## Chromatin-associated proteome of human U2OS cells over a time course of hydrogen peroxide treatment (1 to 208 of 417)

Human U2OS osteosarcoma cells were left untreated or exposed to hydrogen peroxide for 5, 20 or 60 minutes, and the chromatin-bound protein fraction was isolated by subcellular fractionation. Hydrogen peroxide causes oxidative DNA lesions that activate PARP1. Together with its cofactor HPF1, PARP1 attaches ADP-ribose to serines on histones and other proteins. The early poly-ADP-ribose chains are trimmed to mono-ADP-ribose, which is thought to act as a later recruitment signal for proteins that read it.

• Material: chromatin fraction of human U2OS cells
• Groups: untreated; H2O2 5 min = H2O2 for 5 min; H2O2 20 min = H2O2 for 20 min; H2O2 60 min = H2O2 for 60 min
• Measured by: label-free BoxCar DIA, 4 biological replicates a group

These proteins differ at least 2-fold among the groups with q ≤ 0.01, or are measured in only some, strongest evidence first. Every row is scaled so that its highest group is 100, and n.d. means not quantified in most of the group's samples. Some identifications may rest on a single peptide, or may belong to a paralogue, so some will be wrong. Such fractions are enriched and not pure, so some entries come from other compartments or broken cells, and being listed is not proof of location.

• NIBAN2 – Protein Niban 2: untreated = 100, H2O2 5 min = 31, H2O2 20 min = 11, H2O2 60 min = 9
• RNF114 – E3 ubiquitin-protein ligase RNF114: untreated = 10, H2O2 5 min = 29, H2O2 20 min = 100, H2O2 60 min = 65
• SDC4 – Syndecan-4: untreated = 100, H2O2 5 min = 87, H2O2 20 min = 35, H2O2 60 min = 11
• NHSL3 – NHS-like protein 3: untreated = 1, H2O2 5 min = 3, H2O2 20 min = 7, H2O2 60 min = 100
• SWAP70 – Switch-associated protein 70: untreated = 22, H2O2 5 min = 100, H2O2 20 min = 92, H2O2 60 min = 24
• ZCCHC8 – Zinc finger CCHC domain-containing protein 8: untreated = 100, H2O2 5 min = 87, H2O2 20 min = 52, H2O2 60 min = 25
• FBXO22 – F-box only protein 22: untreated = 6, H2O2 5 min = 13, H2O2 20 min = 41, H2O2 60 min = 100
• HSPA9 – Stress-70 protein, mitochondrial: untreated = 33, H2O2 5 min = 26, H2O2 20 min = 38, H2O2 60 min = 100
• PRDX3 – Thioredoxin-dependent peroxide reductase, mitochondrial: untreated = 16, H2O2 5 min = 28, H2O2 20 min = 60, H2O2 60 min = 100
• USP45 – Ubiquitin carboxyl-terminal hydrolase 45: untreated = 10, H2O2 5 min = n.d., H2O2 20 min = 59, H2O2 60 min = 100
• TFE3 – Transcription factor E3: untreated = 18, H2O2 5 min = 17, H2O2 20 min = 17, H2O2 60 min = 100
• PCM1 – Pericentriolar material 1 protein: untreated = 97, H2O2 5 min = 100, H2O2 20 min = 57, H2O2 60 min = 21
• PCNA – Proliferating cell nuclear antigen: untreated = 19, H2O2 5 min = 34, H2O2 20 min = 84, H2O2 60 min = 100
• ALDH18A1 – Delta-1-pyrroline-5-carboxylate synthase: untreated = 100, H2O2 5 min = 46, H2O2 20 min = 30, H2O2 60 min = 35
• PML – Protein PML: untreated = 33, H2O2 5 min = 82, H2O2 20 min = 100, H2O2 60 min = 46
• NME1 – Nucleoside diphosphate kinase A: untreated = 38, H2O2 5 min = 100, H2O2 20 min = 85, H2O2 60 min = 30
• H3-3A – Histone H3.3: untreated = 9, H2O2 5 min = 11, H2O2 20 min = 54, H2O2 60 min = 100
• ACLY – ATP-citrate synthase: untreated = 42, H2O2 5 min = 100, H2O2 20 min = 61, H2O2 60 min = 24
• AARS2 – Alanine--tRNA ligase, mitochondrial: untreated = 40, H2O2 5 min = 22, H2O2 20 min = 29, H2O2 60 min = 100
• ETHE1 – Persulfide dioxygenase ETHE1, mitochondrial: untreated = 34, H2O2 5 min = 29, H2O2 20 min = 35, H2O2 60 min = 100
• PHLDB1 – Pleckstrin homology-like domain family B member 1: untreated = 36, H2O2 5 min = 100, H2O2 20 min = 69, H2O2 60 min = 34
• NUDT8 – Mitochondrial coenzyme A diphosphatase NUDT8: untreated = 100, H2O2 5 min = 60, H2O2 20 min = 16, H2O2 60 min = 88
• RBM7 – RNA-binding protein 7: untreated = 100, H2O2 5 min = 87, H2O2 20 min = 66, H2O2 60 min = 39
• NME2 – Nucleoside diphosphate kinase B: untreated = 25, H2O2 5 min = 100, H2O2 20 min = 58, H2O2 60 min = 25
• MACROH2A1 – Core histone macro-H2A.1: untreated = 14, H2O2 5 min = 17, H2O2 20 min = 45, H2O2 60 min = 100
• OSBP – Oxysterol-binding protein 1: untreated = 32, H2O2 5 min = 100, H2O2 20 min = 97, H2O2 60 min = 35
• POLR3B – DNA-directed RNA polymerase III subunit RPC2: untreated = 100, H2O2 5 min = 74, H2O2 20 min = 47, H2O2 60 min = 28
• DDX47 – Probable ATP-dependent RNA helicase DDX47: untreated = 24, H2O2 5 min = 25, H2O2 20 min = 54, H2O2 60 min = 100
• PTPRF – Receptor-type tyrosine-protein phosphatase F: untreated = 100, H2O2 5 min = 88, H2O2 20 min = 76, H2O2 60 min = 38
• GPX1 – Glutathione peroxidase 1: untreated = 30, H2O2 5 min = 64, H2O2 20 min = 81, H2O2 60 min = 100
• NOP16 – Nucleolar protein 16: untreated = 25, H2O2 5 min = 19, H2O2 20 min = 51, H2O2 60 min = 100
• REPS1 – RalBP1-associated Eps domain-containing protein 1: untreated = 100, H2O2 5 min = 54, H2O2 20 min = 34, H2O2 60 min = 44
• FOXK1 – Forkhead box protein K1: untreated = 100, H2O2 5 min = 79, H2O2 20 min = 52, H2O2 60 min = 31
• CLN6 – Ceroid-lipofuscinosis neuronal protein 6: untreated = 100, H2O2 5 min = 87, H2O2 20 min = 30, H2O2 60 min = 24
• HSF1 – Heat shock factor protein 1: untreated = 18, H2O2 5 min = 19, H2O2 20 min = 17, H2O2 60 min = 100
• SDC1 – Syndecan-1: untreated = 100, H2O2 5 min = 69, H2O2 20 min = 52, H2O2 60 min = 19
• MRTFA – Myocardin-related transcription factor A: untreated = n.d., H2O2 5 min = 17, H2O2 20 min = 82, H2O2 60 min = 100
• PLS3 – Plastin-3: untreated = 26, H2O2 5 min = 46, H2O2 20 min = 82, H2O2 60 min = 100
• MTHFD2 – Bifunctional methylenetetrahydrofolate dehydrogenase/cyclohydrolase, mitochondrial: untreated = 31, H2O2 5 min = 38, H2O2 20 min = 62, H2O2 60 min = 100
• ILF2 – Interleukin enhancer-binding factor 2: untreated = 25, H2O2 5 min = 26, H2O2 20 min = 59, H2O2 60 min = 100
• SSB – Lupus La protein: untreated = 30, H2O2 5 min = 26, H2O2 20 min = 47, H2O2 60 min = 100
• CNOT9 – CCR4-NOT transcription complex subunit 9: untreated = 22, H2O2 5 min = 35, H2O2 20 min = 56, H2O2 60 min = 100
• MT2A/MT1E/MT1G/… – Metallothionein-2: untreated = 14, H2O2 5 min = 30, H2O2 20 min = 100, H2O2 60 min = 80
• PCBP2 – Poly(rC)-binding protein 2: untreated = 29, H2O2 5 min = 37, H2O2 20 min = 65, H2O2 60 min = 100
• NFKB1 – Nuclear factor NF-kappa-B p105 subunit: untreated = 35, H2O2 5 min = 38, H2O2 20 min = 20, H2O2 60 min = 100
• CENPM – Centromere protein M: untreated = 21, H2O2 5 min = 26, H2O2 20 min = 48, H2O2 60 min = 100
• RPS6KA3/RPS6KA1 – Ribosomal protein S6 kinase alpha-3: untreated = 17, H2O2 5 min = 37, H2O2 20 min = 100, H2O2 60 min = 53
• GPD2 – Glycerol-3-phosphate dehydrogenase, mitochondrial: untreated = 40, H2O2 5 min = 76, H2O2 20 min = 100, H2O2 60 min = 43
• LIMCH1 – LIM and calponin homology domains-containing protein 1: untreated = 56, H2O2 5 min = 100, H2O2 20 min = 63, H2O2 60 min = 32
• PRPS1 – Ribose-phosphate pyrophosphokinase 1: untreated = n.d., H2O2 5 min = 25, H2O2 20 min = 55, H2O2 60 min = 100
• AKT2 – RAC-beta serine/threonine-protein kinase: untreated = 25, H2O2 5 min = 100, H2O2 20 min = 26, H2O2 60 min = 15
• ENY2 – Transcription and mRNA export factor ENY2: untreated = 44, H2O2 5 min = 11, H2O2 20 min = 22, H2O2 60 min = 100
• UBR2 – E3 ubiquitin-protein ligase UBR2: untreated = 21, H2O2 5 min = 22, H2O2 20 min = 68, H2O2 60 min = 100
• COL3A1 – Collagen alpha-1(III) chain: untreated = 100, H2O2 5 min = 91, H2O2 20 min = 55, H2O2 60 min = 35
• ACAT1 – Acetyl-CoA acetyltransferase, mitochondrial: untreated = 33, H2O2 5 min = 40, H2O2 20 min = 46, H2O2 60 min = 100
• PLS1 – Plastin-1: untreated = 18, H2O2 5 min = 33, H2O2 20 min = 55, H2O2 60 min = 100
• ECI1 – Enoyl-CoA delta isomerase 1, mitochondrial: untreated = 22, H2O2 5 min = 35, H2O2 20 min = 43, H2O2 60 min = 100
• APP – Amyloid-beta precursor protein: untreated = 100, H2O2 5 min = 87, H2O2 20 min = 56, H2O2 60 min = 30
• LCP1/PLS3/PLS1 – Plastin-2: untreated = 27, H2O2 5 min = 39, H2O2 20 min = 85, H2O2 60 min = 100
• SUMO3/SUMO2/SUMO4 – Small ubiquitin-related modifier 3: untreated = 16, H2O2 5 min = 100, H2O2 20 min = 94, H2O2 60 min = 51
• TRA2B – Transformer-2 protein homolog beta: untreated = 37, H2O2 5 min = 48, H2O2 20 min = 89, H2O2 60 min = 100
• BANF1 – Barrier-to-autointegration factor: untreated = 14, H2O2 5 min = 23, H2O2 20 min = 66, H2O2 60 min = 100
• CEP131 – Centrosomal protein of 131 kDa: untreated = 100, H2O2 5 min = 96, H2O2 20 min = 51, H2O2 60 min = 27
• EDC4 – Enhancer of mRNA-decapping protein 4: untreated = 42, H2O2 5 min = 79, H2O2 20 min = 100, H2O2 60 min = 82
• SUCLG2 – Succinate--CoA ligase [GDP-forming] subunit beta, mitochondrial: untreated = 23, H2O2 5 min = 16, H2O2 20 min = n.d., H2O2 60 min = 100
• TOE1 – Target of EGR1 protein 1: untreated = 31, H2O2 5 min = 45, H2O2 20 min = 70, H2O2 60 min = 100
• AXL – Tyrosine-protein kinase receptor UFO: untreated = 100, H2O2 5 min = 80, H2O2 20 min = 60, H2O2 60 min = 35
• PRPS2/PRPS1 – Ribose-phosphate pyrophosphokinase 2: untreated = n.d., H2O2 5 min = 21, H2O2 20 min = 40, H2O2 60 min = 100
• COL1A1 – Collagen alpha-1(I) chain: untreated = 95, H2O2 5 min = 100, H2O2 20 min = 63, H2O2 60 min = 39
• CTNNA1 – Catenin alpha-1: untreated = 29, H2O2 5 min = 38, H2O2 20 min = 61, H2O2 60 min = 100
• PLEK2 – Pleckstrin-2: untreated = 34, H2O2 5 min = 100, H2O2 20 min = 70, H2O2 60 min = 26
• POLR3K – DNA-directed RNA polymerase III subunit RPC10: untreated = 100, H2O2 5 min = 63, H2O2 20 min = 52, H2O2 60 min = 20
• ADARB1 – Double-stranded RNA-specific editase 1: untreated = 22, H2O2 5 min = 36, H2O2 20 min = 13, H2O2 60 min = 100
• ANKFY1 – Rabankyrin-5: untreated = 85, H2O2 5 min = 100, H2O2 20 min = 98, H2O2 60 min = 35
• MSH3 – DNA mismatch repair protein Msh3: untreated = 41, H2O2 5 min = 45, H2O2 20 min = 68, H2O2 60 min = 100
• CTNNA2/CTNNA1 – Catenin alpha-2: untreated = 24, H2O2 5 min = 35, H2O2 20 min = 57, H2O2 60 min = 100
• GNB1/GNB2/GNB4 – Guanine nucleotide-binding protein G(I)/G(S)/G(T) subunit beta-1: untreated = 27, H2O2 5 min = 28, H2O2 20 min = 100, H2O2 60 min = 94
• EXT1 – Exostosin-1: untreated = 100, H2O2 5 min = 69, H2O2 20 min = 60, H2O2 60 min = 21
• PMPCB – Mitochondrial-processing peptidase subunit beta: untreated = 100, H2O2 5 min = 48, H2O2 20 min = 42, H2O2 60 min = 70
• EDC3 – Enhancer of mRNA-decapping protein 3: untreated = 41, H2O2 5 min = 81, H2O2 20 min = 93, H2O2 60 min = 100
• PMPCA – Mitochondrial-processing peptidase subunit alpha: untreated = 100, H2O2 5 min = 53, H2O2 20 min = 44, H2O2 60 min = 48
• STS – Steryl-sulfatase: untreated = 15, H2O2 5 min = 32, H2O2 20 min = 100, H2O2 60 min = 62
• SEC16A – Protein transport protein Sec16A: untreated = 37, H2O2 5 min = 100, H2O2 20 min = 61, H2O2 60 min = 35
• DDX6 – Probable ATP-dependent RNA helicase DDX6: untreated = 43, H2O2 5 min = 61, H2O2 20 min = 90, H2O2 60 min = 100
• PCBP1/PCBP2 – Poly(rC)-binding protein 1: untreated = 42, H2O2 5 min = 46, H2O2 20 min = 64, H2O2 60 min = 100
• PWWP2A – PWWP domain-containing protein 2A: untreated = 38, H2O2 5 min = 31, H2O2 20 min = 50, H2O2 60 min = 100
• LSM14A – Protein LSM14 homolog A: untreated = 31, H2O2 5 min = 74, H2O2 20 min = 100, H2O2 60 min = 80
• AHCYL1 – S-adenosylhomocysteine hydrolase-like protein 1: untreated = 39, H2O2 5 min = 66, H2O2 20 min = 100, H2O2 60 min = 96
• CCN2 – CCN family member 2: untreated = 100, H2O2 5 min = 76, H2O2 20 min = 75, H2O2 60 min = 20
• MYO6 – Unconventional myosin-VI: untreated = 40, H2O2 5 min = 75, H2O2 20 min = 95, H2O2 60 min = 100
• VAV2 – Guanine nucleotide exchange factor VAV2: untreated = 20, H2O2 5 min = 100, H2O2 20 min = 84, H2O2 60 min = 40
• PTBP1 – Polypyrimidine tract-binding protein 1: untreated = 36, H2O2 5 min = 40, H2O2 20 min = 63, H2O2 60 min = 100
• PSME3 – Proteasome activator complex subunit 3: untreated = 22, H2O2 5 min = 41, H2O2 20 min = 59, H2O2 60 min = 100
• NCAM1 – Neural cell adhesion molecule 1: untreated = 23, H2O2 5 min = 44, H2O2 20 min = 65, H2O2 60 min = 100
• ZC3HC1 – Zinc finger C3HC-type protein 1: untreated = 100, H2O2 5 min = 59, H2O2 20 min = 27, H2O2 60 min = n.d.
• DDX49 – Probable ATP-dependent RNA helicase DDX49: untreated = 40, H2O2 5 min = 40, H2O2 20 min = 58, H2O2 60 min = 100
• CTPS1 – CTP synthase 1: untreated = 73, H2O2 5 min = 100, H2O2 20 min = 67, H2O2 60 min = 33
• SNU13 – NHP2-like protein 1: untreated = 20, H2O2 5 min = 26, H2O2 20 min = 68, H2O2 60 min = 100
• SLC39A6 – Zinc transporter ZIP6: untreated = 53, H2O2 5 min = 48, H2O2 20 min = 16, H2O2 60 min = 100
• TLK2 – Serine/threonine-protein kinase tousled-like 2: untreated = 68, H2O2 5 min = 100, H2O2 20 min = 79, H2O2 60 min = 30
• MCM7 – DNA replication licensing factor MCM7: untreated = 100, H2O2 5 min = 61, H2O2 20 min = 48, H2O2 60 min = 55
• RNH1 – Ribonuclease inhibitor: untreated = 32, H2O2 5 min = 93, H2O2 20 min = 100, H2O2 60 min = 72
• EIF6 – Eukaryotic translation initiation factor 6: untreated = 33, H2O2 5 min = 45, H2O2 20 min = 57, H2O2 60 min = 100
• NFATC1 – Nuclear factor of activated T-cells, cytoplasmic 1: untreated = 86, H2O2 5 min = 100, H2O2 20 min = 67, H2O2 60 min = 34
• TAF4 – Transcription initiation factor TFIID subunit 4: untreated = 91, H2O2 5 min = 100, H2O2 20 min = 50, H2O2 60 min = 36
• SEMA7A – Semaphorin-7A: untreated = 84, H2O2 5 min = 65, H2O2 20 min = 100, H2O2 60 min = 25
• UPP1 – Uridine phosphorylase 1: untreated = 20, H2O2 5 min = 63, H2O2 20 min = 58, H2O2 60 min = 100
• BAG5 – BAG family molecular chaperone regulator 5: untreated = n.d., H2O2 5 min = 26, H2O2 20 min = 71, H2O2 60 min = 100
• WDR11 – WD repeat-containing protein 11: untreated = 100, H2O2 5 min = 86, H2O2 20 min = 74, H2O2 60 min = 34
• YWHAB – 14-3-3 protein beta/alpha: untreated = 43, H2O2 5 min = 50, H2O2 20 min = 75, H2O2 60 min = 100
• ELOF1 – Transcription elongation factor 1 homolog: untreated = 23, H2O2 5 min = 97, H2O2 20 min = 100, H2O2 60 min = 87
• MAN1B1 – Endoplasmic reticulum mannosyl-oligosaccharide 1,2-alpha-mannosidase: untreated = 100, H2O2 5 min = 71, H2O2 20 min = 25, H2O2 60 min = 27
• TRIP6 – Thyroid receptor-interacting protein 6: untreated = 46, H2O2 5 min = 97, H2O2 20 min = 100, H2O2 60 min = 74
• USP35 – Ubiquitin carboxyl-terminal hydrolase 35: untreated = 32, H2O2 5 min = 24, H2O2 20 min = 57, H2O2 60 min = 100
• RPTOR – Regulatory-associated protein of mTOR: untreated = 100, H2O2 5 min = 45, H2O2 20 min = 23, H2O2 60 min = 28
• GOLGB1 – Golgin subfamily B member 1: untreated = 100, H2O2 5 min = 64, H2O2 20 min = 50, H2O2 60 min = 40
• USP6NL – USP6 N-terminal-like protein: untreated = 100, H2O2 5 min = 91, H2O2 20 min = 55, H2O2 60 min = 28
• GIGYF2 – GRB10-interacting GYF protein 2: untreated = 100, H2O2 5 min = 63, H2O2 20 min = 50, H2O2 60 min = 43
• H3-7 – Histone H3-7: untreated = 24, H2O2 5 min = 29, H2O2 20 min = 65, H2O2 60 min = 100
• TGM2 – Protein-glutamine gamma-glutamyltransferase 2: untreated = 74, H2O2 5 min = 100, H2O2 20 min = 59, H2O2 60 min = 32
• DDX18 – ATP-dependent RNA helicase DDX18: untreated = 44, H2O2 5 min = 39, H2O2 20 min = 62, H2O2 60 min = 100
• ITPR3 – Inositol 1,4,5-trisphosphate-gated calcium channel ITPR3: untreated = 92, H2O2 5 min = 100, H2O2 20 min = 75, H2O2 60 min = 44
• FADS1 – Acyl-CoA (8-3)-desaturase: untreated = 100, H2O2 5 min = 53, H2O2 20 min = 40, H2O2 60 min = n.d.
• COP1 – E3 ubiquitin-protein ligase COP1: untreated = 100, H2O2 5 min = 73, H2O2 20 min = 55, H2O2 60 min = 24
• HSPH1 – Heat shock protein 105 kDa: untreated = 39, H2O2 5 min = 54, H2O2 20 min = 62, H2O2 60 min = 100
• APLF – Aprataxin and PNK-like factor: untreated = 49, H2O2 5 min = 56, H2O2 20 min = 30, H2O2 60 min = 100
• DCP2 – m7GpppN-mRNA hydrolase: untreated = 27, H2O2 5 min = 100, H2O2 20 min = 95, H2O2 60 min = 86
• GPX4 – Phospholipid hydroperoxide glutathione peroxidase GPX4: untreated = 31, H2O2 5 min = 100, H2O2 20 min = 86, H2O2 60 min = 34
• EPS8L2 – Epidermal growth factor receptor kinase substrate 8-like protein 2: untreated = 63, H2O2 5 min = 100, H2O2 20 min = 62, H2O2 60 min = 43
• PKN1/PKN2 – Serine/threonine-protein kinase N1: untreated = 91, H2O2 5 min = 100, H2O2 20 min = 57, H2O2 60 min = 27
• P3H4 – Endoplasmic reticulum protein SC65: untreated = 97, H2O2 5 min = 100, H2O2 20 min = 87, H2O2 60 min = 45
• ETFA – Electron transfer flavoprotein subunit alpha, mitochondrial: untreated = 41, H2O2 5 min = 48, H2O2 20 min = 44, H2O2 60 min = 100
• SSH1 – Protein phosphatase Slingshot homolog 1: untreated = 46, H2O2 5 min = 26, H2O2 20 min = 100, H2O2 60 min = 31
• ZFP36L1 – mRNA decay activator protein ZFP36L1: untreated = 100, H2O2 5 min = 47, H2O2 20 min = n.d., H2O2 60 min = 27
• SACM1L – Phosphatidylinositol-3-phosphatase SAC1: untreated = 43, H2O2 5 min = 92, H2O2 20 min = 100, H2O2 60 min = 86
• REXO1 – RNA exonuclease 1 homolog: untreated = 37, H2O2 5 min = 82, H2O2 20 min = 100, H2O2 60 min = 54
• HAT1 – Histone acetyltransferase type B catalytic subunit: untreated = 33, H2O2 5 min = 100, H2O2 20 min = 65, H2O2 60 min = 40
• RBM12 – RNA-binding protein 12: untreated = 35, H2O2 5 min = 48, H2O2 20 min = 67, H2O2 60 min = 100
• PARP2 – Poly [ADP-ribose] polymerase 2: untreated = 42, H2O2 5 min = 40, H2O2 20 min = 63, H2O2 60 min = 100
• MITF – Microphthalmia-associated transcription factor: untreated = 45, H2O2 5 min = 42, H2O2 20 min = 35, H2O2 60 min = 100
• WASH3P/WASH2P – Putative WAS protein family homolog 3: untreated = 100, H2O2 5 min = 78, H2O2 20 min = 31, H2O2 60 min = n.d.
• LUC7L2 – Putative RNA-binding protein Luc7-like 2: untreated = 100, H2O2 5 min = 64, H2O2 20 min = 47, H2O2 60 min = 53
• ACADVL – Very long-chain specific acyl-CoA dehydrogenase, mitochondrial: untreated = 40, H2O2 5 min = 38, H2O2 20 min = 71, H2O2 60 min = 100
• TJAP1 – Tight junction-associated protein 1: untreated = 100, H2O2 5 min = 94, H2O2 20 min = 53, H2O2 60 min = 30
• MACROH2A2 – Core histone macro-H2A.2: untreated = 38, H2O2 5 min = 38, H2O2 20 min = 58, H2O2 60 min = 100
• POLR3C – DNA-directed RNA polymerase III subunit RPC3: untreated = 100, H2O2 5 min = 88, H2O2 20 min = 72, H2O2 60 min = 46
• EPM2AIP1 – EPM2A-interacting protein 1: untreated = 90, H2O2 5 min = 100, H2O2 20 min = 100, H2O2 60 min = 39
• CHD1L – Chromodomain-helicase-DNA-binding protein 1-like: untreated = 40, H2O2 5 min = 100, H2O2 20 min = 74, H2O2 60 min = 59
• CNOT10 – CCR4-NOT transcription complex subunit 10: untreated = 33, H2O2 5 min = 30, H2O2 20 min = 70, H2O2 60 min = 100
• FAM111A – Serine protease FAM111A: untreated = 44, H2O2 5 min = 43, H2O2 20 min = 63, H2O2 60 min = 100
• ANXA1 – Annexin A1: untreated = 36, H2O2 5 min = 38, H2O2 20 min = 50, H2O2 60 min = 100
• RPRD1B – Regulation of nuclear pre-mRNA domain-containing protein 1B: untreated = 100, H2O2 5 min = 71, H2O2 20 min = 46, H2O2 60 min = 39
• FASTK – Fas-activated serine/threonine kinase: untreated = 24, H2O2 5 min = 22, H2O2 20 min = 100, H2O2 60 min = 22
• PTBP3/PTBP1 – Polypyrimidine tract-binding protein 3: untreated = 41, H2O2 5 min = 45, H2O2 20 min = 67, H2O2 60 min = 100
• BRD2 – Bromodomain-containing protein 2: untreated = 100, H2O2 5 min = 81, H2O2 20 min = 44, H2O2 60 min = 48
• MMTAG2 – Multiple myeloma tumor-associated protein 2: untreated = 47, H2O2 5 min = 44, H2O2 20 min = 65, H2O2 60 min = 100
• TLK1 – Serine/threonine-protein kinase tousled-like 1: untreated = 77, H2O2 5 min = 100, H2O2 20 min = 67, H2O2 60 min = 39
• GOLGA4 – Golgin subfamily A member 4: untreated = 100, H2O2 5 min = 36, H2O2 20 min = 31, H2O2 60 min = 28
• RPL36 – Large ribosomal subunit protein eL36: untreated = 39, H2O2 5 min = 26, H2O2 20 min = 100, H2O2 60 min = 45
• SUMO1 – Small ubiquitin-related modifier 1: untreated = 61, H2O2 5 min = 100, H2O2 20 min = 60, H2O2 60 min = 42
• INPP5F – Phosphatidylinositide phosphatase SAC2: untreated = 40, H2O2 5 min = 36, H2O2 20 min = 100, H2O2 60 min = 91
• RALBP1 – RalA-binding protein 1: untreated = 100, H2O2 5 min = 60, H2O2 20 min = 40, H2O2 60 min = 38
• HAS1 – Hyaluronan synthase 1: untreated = 30, H2O2 5 min = 44, H2O2 20 min = 58, H2O2 60 min = 100
• LIMD1 – LIM domain-containing protein 1: untreated = 40, H2O2 5 min = 100, H2O2 20 min = 81, H2O2 60 min = 48
• APPL2 – DCC-interacting protein 13-beta: untreated = 37, H2O2 5 min = 68, H2O2 20 min = 83, H2O2 60 min = 100
• MMS19 – MMS19 nucleotide excision repair protein homolog: untreated = 25, H2O2 5 min = 100, H2O2 20 min = 58, H2O2 60 min = n.d.
• PDK1/PDK2 – [Pyruvate dehydrogenase (acetyl-transferring)] kinase isozyme 1, mitochondrial: untreated = 88, H2O2 5 min = 100, H2O2 20 min = 44, H2O2 60 min = 28
• LTN1 – E3 ubiquitin-protein ligase listerin: untreated = 41, H2O2 5 min = 68, H2O2 20 min = 100, H2O2 60 min = 28
• PAK1IP1 – p21-activated protein kinase-interacting protein 1: untreated = 37, H2O2 5 min = 37, H2O2 20 min = 56, H2O2 60 min = 100
• BCKDHB – 2-oxoisovalerate dehydrogenase subunit beta, mitochondrial: untreated = 100, H2O2 5 min = 89, H2O2 20 min = 71, H2O2 60 min = 48
• RRP15 – RRP15-like protein: untreated = 40, H2O2 5 min = 32, H2O2 20 min = 63, H2O2 60 min = 100
• STAT1 – Signal transducer and activator of transcription 1-alpha/beta: untreated = 75, H2O2 5 min = 100, H2O2 20 min = 62, H2O2 60 min = 36
• PRPSAP2 – Phosphoribosyl pyrophosphate synthase-associated protein 2: untreated = n.d., H2O2 5 min = 24, H2O2 20 min = 98, H2O2 60 min = 100
• RYBP – RING1 and YY1-binding protein: untreated = 93, H2O2 5 min = 100, H2O2 20 min = 66, H2O2 60 min = 25
• CXXC1 – CXXC-type zinc finger protein 1: untreated = 89, H2O2 5 min = 100, H2O2 20 min = 69, H2O2 60 min = 41
• PLCL2 – Inactive phospholipase C-like protein 2: untreated = 51, H2O2 5 min = 34, H2O2 20 min = 80, H2O2 60 min = 100
• CAPZB – F-actin-capping protein subunit beta: untreated = 48, H2O2 5 min = 60, H2O2 20 min = 85, H2O2 60 min = 100
• EIF3C – Eukaryotic translation initiation factor 3 subunit C: untreated = 100, H2O2 5 min = 90, H2O2 20 min = 73, H2O2 60 min = 50
• SAMD4A – Protein Smaug homolog 1: untreated = 100, H2O2 5 min = 84, H2O2 20 min = 32, H2O2 60 min = 44
• ZCRB1 – Zinc finger CCHC-type and RNA-binding motif-containing protein 1: untreated = 43, H2O2 5 min = 43, H2O2 20 min = 57, H2O2 60 min = 100
• MYH14 – Myosin-14: untreated = 40, H2O2 5 min = 68, H2O2 20 min = 100, H2O2 60 min = 61
• H2BC12L/H2BC5/H2BC14 – Histone H2B type F-S: untreated = 43, H2O2 5 min = 41, H2O2 20 min = 54, H2O2 60 min = 100
• CLPP – ATP-dependent Clp protease proteolytic subunit, mitochondrial: untreated = n.d., H2O2 5 min = 30, H2O2 20 min = 48, H2O2 60 min = 100
• ELP2 – Elongator complex protein 2: untreated = 100, H2O2 5 min = 64, H2O2 20 min = 50, H2O2 60 min = 24
• CENPX – Centromere protein X: untreated = 27, H2O2 5 min = 31, H2O2 20 min = 57, H2O2 60 min = 100
• DNAJC9 – DnaJ homolog subfamily C member 9: untreated = 35, H2O2 5 min = 29, H2O2 20 min = 60, H2O2 60 min = 100
• EPS15L1 – Epidermal growth factor receptor substrate 15-like 1: untreated = 100, H2O2 5 min = 66, H2O2 20 min = 48, H2O2 60 min = 63
• IST1 – IST1 homolog: untreated = 34, H2O2 5 min = 48, H2O2 20 min = 67, H2O2 60 min = 100
• H2BC11/H2BC3 – Histone H2B type 1-J: untreated = 28, H2O2 5 min = 46, H2O2 20 min = 57, H2O2 60 min = 100
• P3H3 – Prolyl 3-hydroxylase 3: untreated = 96, H2O2 5 min = 100, H2O2 20 min = 65, H2O2 60 min = 46
• USP9X – Ubiquitin carboxyl-terminal hydrolase 9X: untreated = 50, H2O2 5 min = 100, H2O2 20 min = 59, H2O2 60 min = 41
• APOE – Apolipoprotein E: untreated = n.d., H2O2 5 min = n.d., H2O2 20 min = 40, H2O2 60 min = 100
• XPO7 – Exportin-7: untreated = 53, H2O2 5 min = 72, H2O2 20 min = 100, H2O2 60 min = 29
• PALLD – Palladin: untreated = 62, H2O2 5 min = 100, H2O2 20 min = 76, H2O2 60 min = 50
• PCBP4/PCBP1/PCBP2 – Poly(rC)-binding protein 4: untreated = 50, H2O2 5 min = 51, H2O2 20 min = 81, H2O2 60 min = 100
• SRP9 – Signal recognition particle 9 kDa protein: untreated = 37, H2O2 5 min = 62, H2O2 20 min = 80, H2O2 60 min = 100
• INTS6 – Integrator complex subunit 6: untreated = 42, H2O2 5 min = 85, H2O2 20 min = 100, H2O2 60 min = 64
• HSPB1 – Heat shock protein beta-1: untreated = 46, H2O2 5 min = 44, H2O2 20 min = 59, H2O2 60 min = 100
• TOMM70 – Mitochondrial import receptor subunit TOM70: untreated = 39, H2O2 5 min = 38, H2O2 20 min = 69, H2O2 60 min = 100
• RPRD1A – Regulation of nuclear pre-mRNA domain-containing protein 1A: untreated = 100, H2O2 5 min = 90, H2O2 20 min = 60, H2O2 60 min = 38
• EXOSC5 – Exosome complex component RRP46: untreated = 40, H2O2 5 min = 43, H2O2 20 min = 56, H2O2 60 min = 100
• USP48 – Ubiquitin carboxyl-terminal hydrolase 48: untreated = 100, H2O2 5 min = 49, H2O2 20 min = 43, H2O2 60 min = 71
• SRSF10 – Serine/arginine-rich splicing factor 10: untreated = 49, H2O2 5 min = 50, H2O2 20 min = 89, H2O2 60 min = 100
• DNAJA3 – DnaJ homolog subfamily A member 3, mitochondrial: untreated = 58, H2O2 5 min = 49, H2O2 20 min = 51, H2O2 60 min = 100
• PRKAG1 – 5'-AMP-activated protein kinase subunit gamma-1: untreated = 43, H2O2 5 min = 100, H2O2 20 min = 73, H2O2 60 min = 62
• OSBPL8 – Oxysterol-binding protein-related protein 8: untreated = 63, H2O2 5 min = 100, H2O2 20 min = 67, H2O2 60 min = 42
• CCDC102A – Coiled-coil domain-containing protein 102A: untreated = 69, H2O2 5 min = 100, H2O2 20 min = 67, H2O2 60 min = 42
• EMG1 – Ribosomal RNA small subunit methyltransferase NEP1: untreated = 46, H2O2 5 min = 47, H2O2 20 min = 68, H2O2 60 min = 100

The E3 ubiquitin ligase RNF114, proposed as a reader of histone mono-ADP-ribosylation, rises to a peak at 20 minutes and stays elevated at 60 minutes, which fits recruitment after the initial poly-ADP-ribose wave. PCNA, histone H3.3 and macroH2A.1 climb steadily toward 60 minutes, and histones as a group are also higher at that point, which may partly reflect a change in the composition of the chromatin extract. The fraction is crude and includes mitochondrial proteins such as HSPA9 and PRDX3, both of which are highest at 60 minutes.